## Protein levels across twelve mouse syngeneic tumor models (rows 1–202 of 9307)

Twelve mouse cancer cell lines of diverse origin were grown as tumors in immunocompetent mice and then profiled as whole tumors. The lines are MC38 and CT26 colon carcinoma, A20 B-cell lymphoma, EMT6 mammary carcinoma, B16-BL6 and B16-F10 melanoma, Hepa1-6 and H22 hepatoma, LL/2 lung carcinoma, RM-1 prostate cancer, Renca renal carcinoma and Pan02 pancreatic carcinoma. Syngeneic models are widely used to test immunotherapies because the tumor and host share a genetic background. Each model sits in its own matching mouse strain, for example C57BL/6 or BALB/c.

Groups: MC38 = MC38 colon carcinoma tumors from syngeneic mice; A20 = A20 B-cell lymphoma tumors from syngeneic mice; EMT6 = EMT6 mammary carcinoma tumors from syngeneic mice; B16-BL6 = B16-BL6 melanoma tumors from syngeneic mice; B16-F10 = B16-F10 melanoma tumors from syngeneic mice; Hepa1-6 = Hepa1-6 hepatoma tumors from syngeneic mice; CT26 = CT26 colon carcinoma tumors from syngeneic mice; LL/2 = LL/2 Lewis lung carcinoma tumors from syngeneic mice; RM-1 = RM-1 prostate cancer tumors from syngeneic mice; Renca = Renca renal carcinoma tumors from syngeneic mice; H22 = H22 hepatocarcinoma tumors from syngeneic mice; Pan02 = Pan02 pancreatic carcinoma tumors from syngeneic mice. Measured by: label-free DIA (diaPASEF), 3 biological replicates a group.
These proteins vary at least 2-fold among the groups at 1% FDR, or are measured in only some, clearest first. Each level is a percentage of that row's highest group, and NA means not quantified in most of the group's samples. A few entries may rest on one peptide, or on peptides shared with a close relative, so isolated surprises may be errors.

gene_name,protein,MC38,A20,EMT6,B16-BL6,B16-F10,Hepa1-6,CT26,LL/2,RM-1,Renca,H22,Pan02
Hic2,Hypermethylated in cancer 2 protein,41,100,13,41,66,1,63,12,<1,14,5,14
Iap,IgE-binding protein,2,25,4,69,100,1,10,3,2,<1,15,<1
Eps8,Epidermal growth factor receptor kinase substrate 8,21,<1,6,100,61,16,27,13,15,3,14,5
Itga3,Integrin alpha-3,15,<1,29,1,1,49,18,27,19,25,100,49
Syngr1,Synaptogyrin-1,2,<1,2,65,100,<1,<1,<1,<1,<1,2,4
S100a4,Protein S100-A4,18,1,59,<1,<1,2,100,65,11,13,4,34
Ldhb,L-lactate dehydrogenase B chain,3,<1,1,100,23,2,<1,2,<1,1,2,3
Atp1b1,Sodium/potassium-transporting ATPase subunit beta-1,2,<1,2,<1,<1,23,1,1,3,100,63,9
Myo7a,Unconventional myosin-VIIa,2,<1,4,98,100,11,1,3,3,11,3,16
Hebp1,Heme-binding protein 1,81,24,70,13,9,6,100,37,1,48,88,14
Krt8,"Keratin, type II cytoskeletal 8",<1,<1,6,<1,1,83,<1,17,73,100,16,80
Aif1l,Allograft inflammatory factor 1-like,8,<1,10,21,6,15,<1,8,5,100,1,21
Ptgs1,Prostaglandin G/H synthase 1,7,<1,40,1,2,6,62,51,16,100,4,29
Suox,"Sulfite oxidase, mitochondrial",16,3,10,1,1,68,100,6,2,2,17,9
Aldh1l2,Mitochondrial 10-formyltetrahydrofolate dehydrogenase,41,<1,15,37,26,2,56,3,9,100,3,4
Htra1,Serine protease HTRA1,8,3,100,2,1,5,<1,8,4,<1,92,26
Ptgs2,Prostaglandin G/H synthase 2,2,<1,100,<1,<1,<1,24,2,4,<1,7,5
Tecpr1,Tectonin beta-propeller repeat-containing protein 1,5,2,4,100,94,21,6,6,9,15,4,6
Sort1,Sortilin,1,<1,1,69,100,5,<1,1,<1,1,1,3
Gbe1,"1,4-alpha-glucan-branching enzyme",8,1,23,26,13,5,9,11,11,100,6,10
Gstt2,Glutathione S-transferase theta-2,1,100,2,<1,<1,2,<1,2,<1,23,2,2
Gpc1,Glypican-1,38,1,54,100,35,32,21,43,18,43,31,88
Gstt3,Glutathione S-transferase theta-3,<1,100,14,13,5,2,<1,14,7,57,4,8
Prodh,"Proline dehydrogenase 1, mitochondrial",1,9,9,100,75,16,2,43,14,86,8,4
Ptgr1,Prostaglandin reductase 1,16,3,19,2,1,15,5,14,3,100,15,13
Fhl2,Four and a half LIM domains protein 2,14,1,82,3,3,17,51,26,59,17,25,100
Avil,Advillin,<1,7,<1,4,2,100,8,<1,2,3,<1,<1
Ephx1,Epoxide hydrolase 1,1,4,24,72,58,26,48,11,<1,100,2,25
Bst1,ADP-ribosyl cyclase/cyclic ADP-ribose hydrolase 2,5,7,100,<1,1,33,12,9,2,100,12,6
Pafah1b3,Platelet-activating factor acetylhydrolase IB subunit alpha1,36,100,55,1,9,63,55,39,51,44,42,45
Met,Hepatocyte growth factor receptor,3,1,12,28,100,4,7,7,2,3,7,5
Ckb,Creatine kinase B-type,6,<1,12,41,21,3,3,8,5,3,100,15
Hmga2,High mobility group protein HMGI-C,8,NA,25,9,6,NA,100,77,44,NA,<1,NA
Spry4,Protein sprouty homolog 4,2,<1,2,14,13,5,100,39,24,NA,14,1
Map1b,Microtubule-associated protein 1B,100,2,51,20,21,9,48,72,81,4,99,92
Farp1,"FERM, ARHGEF and pleckstrin domain-containing protein 1",14,2,85,40,39,38,47,49,64,4,23,100
Bdh1,"D-beta-hydroxybutyrate dehydrogenase, mitochondrial",28,9,2,17,100,4,<1,1,<1,<1,<1,1
Trip6,Thyroid receptor-interacting protein 6,27,2,47,46,39,100,47,21,27,63,32,36
Rbp1,Retinol-binding protein 1,3,5,100,1,<1,75,9,4,4,4,12,16
Ggt7,Glutathione hydrolase 7,11,1,NA,80,100,1,NA,2,6,12,<1,23
Krt18,"Keratin, type I cytoskeletal 18",<1,<1,5,<1,<1,36,<1,15,52,100,16,72
Tspan8,Tetraspanin-8,<1,<1,2,2,2,69,2,<1,10,50,5,100
Hras,GTPase HRas,1,1,2,2,3,3,3,1,100,2,1,2
Gsto1,Glutathione S-transferase omega-1,36,4,40,7,3,100,46,35,37,2,56,44
Itpr3,"Inositol 1,4,5-trisphosphate-gated calcium channel ITPR3",25,47,40,1,2,89,53,100,76,42,41,46
Pol,Retrovirus-related Pol polyprotein,50,100,6,10,14,<1,30,13,NA,7,3,22
Flnc,Filamin-C,57,1,98,1,2,13,48,36,100,2,45,45
Steap2,Metalloreductase STEAP2,25,1,100,8,6,1,80,43,13,9,12,32
Nipsnap1,Protein NipSnap homolog 1,36,55,15,100,78,76,3,1,7,16,13,33
Bcl2l11,Bcl-2-like protein 11,7,100,4,2,2,10,16,21,8,<1,9,9
Gatm,"Glycine amidinotransferase, mitochondrial",35,34,100,1,1,5,40,10,23,43,53,29
Irf8,Interferon regulatory factor 8,2,100,2,<1,<1,3,1,2,2,2,2,2
Cd109,CD109 antigen,3,<1,29,14,19,14,38,57,100,3,5,6
Eml1,Echinoderm microtubule-associated protein-like 1,5,1,47,3,3,23,41,26,17,16,6,100
Pdlim2,PDZ and LIM domain protein 2,8,32,95,1,2,26,27,75,36,5,22,100
Slc2a3,"Solute carrier family 2, facilitated glucose transporter member 3",<1,<1,2,<1,1,<1,<1,<1,<1,<1,100,<1
Ca5b,"Carbonic anhydrase 5B, mitochondrial",3,2,37,1,NA,1,100,10,3,47,21,17
Kyat3,Kynurenine--oxoglutarate transaminase 3,17,24,12,27,41,81,2,25,12,41,100,7
Ehhadh,Peroxisomal bifunctional enzyme,3,33,7,64,100,9,3,14,2,3,3,4
Casp1,Caspase-1,20,49,100,3,2,29,54,53,11,64,16,64
H2-L,"H-2 class I histocompatibility antigen, L-D alpha chain",1,54,88,2,1,3,100,<1,2,59,17,2
Gpnmb,Transmembrane glycoprotein NMB,6,<1,NA,49,100,<1,<1,3,<1,2,<1,<1
Maoa,Amine oxidase [flavin-containing] A,19,1,11,26,30,7,34,28,11,100,12,2
Thbs1,Thrombospondin-1,1,<1,72,2,3,100,3,2,5,5,8,53
Neil1,Endonuclease 8-like 1,3,100,1,1,1,2,1,2,1,2,1,2
Hspb1,Heat shock protein beta-1,<1,<1,20,<1,1,3,<1,<1,2,100,2,7
Tjp2,Tight junction protein 2,11,3,7,19,47,100,31,21,23,24,30,22
H2-Eb1,"H-2 class II histocompatibility antigen, E-B beta chain",10,100,4,<1,<1,6,4,9,<1,15,15,10
Lyplal1,Lysophospholipase-like protein 1,17,1,3,56,55,3,7,12,3,100,4,5
Itgb4,Integrin beta-4,<1,<1,3,1,<1,100,2,3,<1,4,2,18
Gprc5a,Retinoic acid-induced protein 3,22,NA,18,<1,<1,77,38,11,41,27,100,9
St3gal6,"Type 2 lactosamine alpha-2,3-sialyltransferase",9,2,2,100,97,3,7,3,9,24,24,1
Xdh,Xanthine dehydrogenase/oxidase,15,3,38,2,1,15,30,15,11,100,17,34
Cers4,Ceramide synthase 4,7,8,2,100,62,2,2,8,1,<1,<1,3
Ddt,D-dopachrome decarboxylase,3,100,4,10,4,7,2,3,5,25,13,6
Ankh,Mineralization regulator ANKH,6,2,29,4,2,3,100,26,10,31,2,39
Fzd7,Frizzled-7,25,2,45,100,86,8,23,15,20,7,11,44
Alad,Delta-aminolevulinic acid dehydratase,5,17,7,4,3,100,9,8,6,24,19,5
Fkbp9,Peptidyl-prolyl cis-trans isomerase FKBP9,28,2,26,100,69,11,11,13,13,14,13,26
Oplah,5-oxoprolinase,2,2,19,2,2,13,24,5,6,100,9,10
Serpinb6,Serpin B6,34,3,75,12,7,100,53,37,42,50,78,40
Plod2,"Procollagen-lysine,2-oxoglutarate 5-dioxygenase 2",84,2,100,57,53,3,11,24,36,1,4,16
Sema4c,Semaphorin-4C,10,2,9,25,52,10,15,100,16,7,6,9
Cobll1,Cordon-bleu protein-like 1,36,2,27,46,28,100,35,12,67,82,89,23
Lama5,Laminin subunit alpha-5,3,4,4,6,8,31,35,43,100,20,30,27
Akr1c13,Aldo-keto reductase family 1 member C13,4,2,4,10,4,100,4,7,2,49,16,34
Rab38,Ras-related protein Rab-38,NA,<1,2,61,100,<1,<1,<1,<1,<1,<1,<1
Asph,Aspartyl/asparaginyl beta-hydroxylase,31,5,35,22,24,19,42,92,100,3,16,28
Fblim1,Filamin-binding LIM protein 1,7,2,91,8,3,50,18,22,53,39,6,100
Selenbp1,Methanethiol oxidase,4,2,12,23,16,21,4,11,4,100,8,10
Nme4,"Nucleoside diphosphate kinase, mitochondrial",25,41,6,11,24,100,2,45,16,3,2,5
Inf2,Inverted formin-2,24,4,100,33,38,29,55,29,45,23,49,87
Niban2,Protein Niban 2,45,4,64,19,9,79,64,27,25,45,100,56
Mitf,Microphthalmia-associated transcription factor,4,1,4,74,100,3,12,3,4,6,4,3
Rab11fip5,Rab11 family-interacting protein 5,18,3,41,5,4,83,22,30,15,100,27,31
Plec,Plectin,33,3,42,9,11,20,100,31,48,16,24,44
P10404,MLV-related proviral Env polyprotein,4,100,2,21,24,2,5,15,4,2,2,6
Abcb1b,ATP-dependent translocase ABCB1,19,13,5,10,10,15,100,10,8,2,3,10
Ugp2,UTP--glucose-1-phosphate uridylyltransferase,7,3,9,100,50,65,5,8,5,23,10,11
Mcub,"Calcium uniporter regulatory subunit MCUb, mitochondrial",30,2,51,2,2,3,100,44,43,45,16,33
Ugt1a6,UDP-glucuronosyltransferase 1A6,3,1,24,2,2,3,40,10,3,100,4,76
Slc25a13,"Electrogenic aspartate/glutamate antiporter SLC25A13, mitochondrial",27,2,18,83,100,26,40,62,38,32,30,10
Bag3,BAG family molecular chaperone regulator 3,38,2,67,21,12,67,36,33,100,57,56,22
Vcam1,Vascular cell adhesion protein 1,30,39,100,2,2,16,83,35,31,2,7,41
Pyroxd2,Pyridine nucleotide-disulfide oxidoreductase domain-containing protein 2,2,4,12,23,13,23,15,31,4,100,11,4
Rab27a,Ras-related protein Rab-27A,2,6,7,61,100,3,3,5,3,5,4,4
Pir,Pirin,66,2,27,1,1,100,57,39,26,31,4,29
Apobr,Apolipoprotein B receptor,15,5,83,3,3,83,39,35,100,13,39,26
Itgb5,Integrin beta-5,32,3,70,13,8,20,45,36,20,66,12,100
Rab34,Ras-related protein Rab-34,82,2,53,77,100,37,61,49,98,58,25,82
Slc25a24,Mitochondrial adenyl nucleotide antiporter SLC25A24,36,2,82,10,12,68,58,85,100,29,56,26
Fuom,Fucose mutarotase,6,5,11,100,26,7,3,4,<1,95,10,12
Gsta4,Glutathione S-transferase A4,13,5,100,53,43,6,10,15,<1,11,9,11
Cenpv,Centromere protein V,1,20,9,4,10,100,35,9,11,15,2,25
Nqo1,NAD(P)H dehydrogenase [quinone] 1,6,1,100,9,4,10,2,12,15,51,8,3
Rdh10,Retinol dehydrogenase 10,17,2,15,2,2,15,29,41,8,8,2,100
Ldlr,Low-density lipoprotein receptor,41,4,37,33,38,3,25,100,18,10,69,9
Slfn9,Schlafen family member 9,34,2,23,42,17,25,100,34,64,41,49,21
Nes,Nestin,31,3,32,14,16,13,32,45,100,60,3,42
Pdlim1,PDZ and LIM domain protein 1,3,5,58,9,14,77,41,33,73,10,100,29
Igf1r,Insulin-like growth factor 1 receptor,24,3,60,43,28,4,100,35,36,33,14,32
Arl10,ADP-ribosylation factor-like protein 10,8,11,24,67,100,<1,25,29,21,6,31,40
Isyna1,Inositol-3-phosphate synthase 1,33,51,32,3,7,23,4,4,25,100,85,37
Trim47,E3 ubiquitin-protein ligase TRIM47,43,5,60,5,5,100,67,53,48,60,65,46
Olfml3,Olfactomedin-like protein 3,3,<1,26,2,2,19,2,1,8,4,25,100
Abhd14b,Putative protein-lysine deacylase ABHD14B,37,3,24,22,5,45,45,88,16,100,17,41
Epb41l1,Band 4.1-like protein 1,13,3,74,36,12,33,25,100,82,48,15,46
Anxa3,Annexin A3,35,4,53,3,3,53,100,12,14,71,36,34
Nmes1,Normal mucosa of esophagus-specific gene 1 protein,55,4,9,2,4,23,100,70,40,6,7,43
Chsy3,Chondroitin sulfate synthase 3,7,3,7,63,100,9,4,4,4,3,4,7
Pla2g7,Platelet-activating factor acetylhydrolase,7,10,100,3,2,15,36,14,49,8,19,26
Igf2r,Cation-independent mannose-6-phosphate receptor,3,11,22,34,45,4,8,76,100,22,5,10
Krt19,"Keratin, type I cytoskeletal 19",<1,<1,1,<1,2,100,<1,2,19,1,<1,25
Apobec3,DNA dC->dU-editing enzyme APOBEC-3,50,19,42,3,2,22,28,92,100,27,14,47
Upp1,Uridine phosphorylase 1,17,7,28,5,2,26,100,19,32,6,25,15
Adgrl2,Adhesion G protein-coupled receptor L2,7,5,3,44,100,13,3,3,13,44,5,21
Dnai7,Dynein axonemal intermediate chain 7,100,16,NA,NA,NA,NA,NA,26,NA,<1,<1,NA
Adh7,All-trans-retinol dehydrogenase [NAD(+)] ADH7,11,<1,7,3,2,<1,40,2,<1,100,2,<1
Osbpl3,Oxysterol-binding protein-related protein 3,46,4,71,21,14,79,100,39,20,94,98,54
Sardh,"Sarcosine dehydrogenase, mitochondrial",8,3,21,71,100,8,70,6,26,73,5,59
Mgat5,"Alpha-1,6-mannosylglycoprotein 6-beta-N-acetylglucosaminyltransferase A",13,3,7,40,100,9,7,8,18,10,14,6
Tmlhe,"Trimethyllysine dioxygenase, mitochondrial",6,5,20,3,15,81,56,100,59,45,23,10
Crip2,Cysteine-rich protein 2,10,4,31,52,25,92,31,7,7,96,31,100
Prxl2a,Peroxiredoxin-like 2A,3,18,4,100,78,54,7,9,30,4,2,15
Mgat4b,"Alpha-1,3-mannosyl-glycoprotein 4-beta-N-acetylglucosaminyltransferase B",9,2,8,61,100,4,6,10,9,7,8,9
Apcs,Serum amyloid P-component,<1,4,44,6,2,5,19,2,16,26,100,5
Ly6e,Lymphocyte antigen 6E,22,39,49,2,2,35,53,37,33,26,100,26
Rbfox2,RNA binding protein fox-1 homolog 2,80,3,69,42,47,37,62,59,100,41,44,70
Chpf,Chondroitin sulfate synthase 2,7,3,4,59,100,6,5,7,6,3,3,6
Smpd1,Sphingomyelin phosphodiesterase,10,5,5,79,100,11,10,5,11,3,4,17
Igsf3,Immunoglobulin superfamily member 3,9,35,8,100,76,1,2,5,12,5,2,17
Nsdhl,"Sterol-4-alpha-carboxylate 3-dehydrogenase, decarboxylating",20,39,26,56,100,3,69,42,19,30,27,13
Dhcr24,Delta(24)-sterol reductase,16,49,53,80,100,54,2,54,14,4,3,14
Ugdh,UDP-glucose 6-dehydrogenase,25,5,76,21,9,100,89,36,35,83,53,49
Map4k1,Mitogen-activated protein kinase kinase kinase kinase 1,2,100,3,3,2,3,2,6,2,2,3,3
Slc12a7,Solute carrier family 12 member 7,12,3,34,79,100,15,8,17,10,13,19,20
Kirrel1,Kin of IRRE-like protein 1,73,3,61,78,99,21,86,100,63,54,79,66
Mpo,Myeloperoxidase,2,3,80,<1,<1,4,19,6,6,16,100,11
Pcolce,Procollagen C-endopeptidase enhancer 1,11,3,100,32,9,41,22,21,41,22,71,35
Rab30,Ras-related protein Rab-30,7,100,11,10,10,2,10,3,4,6,3,8
Loxl2,Lysyl oxidase homolog 2,2,3,15,4,16,62,3,26,100,3,11,8
Capn2,Calpain-2 catalytic subunit,64,5,76,31,22,74,94,43,75,50,86,100
Them6,Protein THEM6,21,59,37,2,2,15,42,3,4,100,3,20
S100a6,Protein S100-A6,89,3,67,4,3,64,85,91,91,100,97,43
Pklr,Pyruvate kinase PKLR,3,2,4,2,3,44,2,2,2,100,3,2
Syne3,Nesprin-3,27,4,21,13,5,6,100,63,71,11,29,26
Myo5a,Unconventional myosin-Va,15,15,22,67,100,4,14,16,6,12,11,13
Tjp1,Tight junction protein 1,39,4,51,29,39,100,54,32,92,45,53,74
Ecm1,Extracellular matrix protein 1,11,3,64,10,10,100,11,5,98,16,21,37
Ikbip,Inhibitor of nuclear factor kappa-B kinase-interacting protein,100,2,48,50,41,24,17,47,55,8,15,69
Stard10,START domain-containing protein 10,2,1,2,1,2,100,2,NA,<1,2,6,2
Klhl22,Kelch-like protein 22,2,1,14,11,17,13,8,28,20,100,8,16
Cttn,Src substrate cortactin,37,2,28,38,25,100,34,20,67,28,30,39
Tst,Thiosulfate sulfurtransferase,4,4,9,22,14,100,3,4,16,61,88,41
Gdpd1,Lysophospholipase D GDPD1,30,3,6,39,46,6,4,14,5,100,10,19
Mlkl,Mixed lineage kinase domain-like protein,79,4,100,26,21,40,51,38,85,46,28,31
Dab2,Disabled homolog 2,100,3,86,21,8,32,94,63,34,78,55,43
Tinagl1,Tubulointerstitial nephritis antigen-like,12,2,25,100,89,29,13,7,26,6,18,19
Ddah1,"N(G),N(G)-dimethylarginine dimethylaminohydrolase 1",4,3,15,30,15,100,22,13,12,7,31,30
Nckap1,Nck-associated protein 1,43,5,59,85,81,98,100,48,76,52,26,68
Chdh,"Choline dehydrogenase, mitochondrial",1,2,2,<1,<1,2,2,2,1,100,3,2
Gng7,Guanine nucleotide-binding protein G(I)/G(S)/G(O) subunit gamma-7,20,8,3,100,87,1,2,9,1,6,4,5
Syne2,Nesprin-2,6,6,14,72,100,17,27,62,49,36,27,34
Ptk7,Inactive tyrosine-protein kinase 7,27,3,82,3,5,13,25,34,22,8,10,100
Gchfr,GTP cyclohydrolase 1 feedback regulatory protein,NA,<1,83,NA,NA,NA,22,100,6,7,28,7
Ggh,Gamma-glutamyl hydrolase,35,5,8,72,70,100,3,8,6,5,21,14
Camk1,Calcium/calmodulin-dependent protein kinase type 1,23,2,31,55,26,26,30,25,30,100,26,42
Igf2bp2,Insulin-like growth factor 2 mRNA-binding protein 2,51,NA,21,<1,2,11,35,79,100,28,6,6
Ifi204,Interferon-activable protein 204,23,9,60,3,3,24,67,35,100,73,28,33
Rab4a,Ras-related protein Rab-4A,81,3,50,70,92,42,49,44,93,100,64,36
Fzd2,Frizzled-2,29,3,66,14,16,3,23,7,14,7,9,100
Serpinb8,Serpin B8,10,3,11,35,5,38,12,14,18,100,10,46
Pdlim5,PDZ and LIM domain protein 5,9,4,100,10,8,31,14,10,25,25,12,26
Tfrc,Transferrin receptor protein 1,43,57,12,100,88,7,11,39,8,10,31,4
Dock7,Dedicator of cytokinesis protein 7,100,6,69,66,86,56,61,85,63,44,22,57
Padi2,Protein-arginine deiminase type-2,4,2,2,100,8,4,2,4,4,9,2,12
Nup210,Nuclear pore membrane glycoprotein 210,5,100,5,58,89,14,6,14,3,31,3,5
Bcat1,"Branched-chain-amino-acid aminotransferase, cytosolic",100,56,2,37,22,2,23,10,12,21,7,3
Dst,Dystonin,18,5,37,63,100,74,49,50,65,51,39,55
Ak4,"Adenylate kinase 4, mitochondrial",100,5,56,27,73,31,3,66,40,3,7,7
Ugt1a7,UDP-glucuronosyltransferase 1A7,8,3,19,3,2,4,9,14,12,100,8,28
Epha2,Ephrin type-A receptor 2,25,5,19,4,3,23,100,25,14,8,25,12

Myosin VIIa and synaptogyrin-1 are highest in the two B16 melanoma models, in line with their pigment-cell origin, and Na+/K+-ATPase beta-1 peaks in Renca renal tumors. Keratin 8 is high in Renca, Hepa1-6, RM-1 and Pan02 tumors but barely detected in the melanoma, A20 lymphoma, MC38 and CT26 tumors. Whole tumors also contain host stromal, immune and blood-derived proteins, and host strain differs between models, so not every difference comes from the cancer cells themselves.